Protein levels in leaves of wild-type and hypk mutant Arabidopsis thaliana

Leaves of wild-type Arabidopsis thaliana were compared with leaves of two independent mutant lines, hypk-1 and hypk-3, which lack functional HYPK (Huntingtin yeast partner K). HYPK binds the NatA/NAA50 N-terminal acetyltransferase complex, which adds acetyl groups to the N-termini of many nascent proteins as they emerge from the ribosome. The comparison asks how losing this regulator of co-translational N-terminal acetylation affects the steady-state leaf proteome.

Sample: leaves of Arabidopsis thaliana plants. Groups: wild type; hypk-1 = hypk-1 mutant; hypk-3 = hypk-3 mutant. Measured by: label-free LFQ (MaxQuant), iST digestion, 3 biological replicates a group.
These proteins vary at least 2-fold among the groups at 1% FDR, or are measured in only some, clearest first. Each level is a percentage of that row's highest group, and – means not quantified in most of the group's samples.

Symbol	Description	wild type	hypk-1	hypk-3
At2g43590	Endochitinase At2g43590	22	100	85
JAL23	Jacalin-related lectin 23	25	72	100
At4g16260	Probable glucan endo-1,3-beta-glucosidase At4g16260	30	89	100
RD29A	Low-temperature-induced 78 kDa protein	100	42	36
KIN2	Stress-induced protein KIN2	100	48	41
ARGAH2	Arginase 2, chloroplastic/mitochondrial	39	55	100
COR47	Dehydrin COR47	100	49	40
LEC	Lectin-like protein LEC	42	99	100
CCaP1	Cytosolic calcium-binding protein 1	100	82	41
At3g16530	Lectin-like protein At3g16530	39	100	98
At3g05900	Neurofilament protein-like protein	100	81	38
PSAN	Photosystem I reaction center subunit N, chloroplastic	100	41	47
LIL3.2	Light-harvesting complex-like protein 3 isotype 2, chloroplastic	100	49	43
ADF3	Actin-depolymerizing factor 3	100	43	46
COR15B	Protein COLD-REGULATED 15B, chloroplastic	100	45	–

Proteins tied to defence and the cell wall, such as an endochitinase, a glucan endo-1,3-beta-glucosidase and several lectins including JAL23, are highest in one or both mutant lines. Cold- and dehydration-responsive proteins (RD29A, KIN2, COR47, COR15B) are highest in wild type, and COR15B was not detected in hypk-3. These stress-responsive proteins are sensitive to growth conditions, so part of the difference may reflect how the plants were grown or harvested rather than HYPK alone.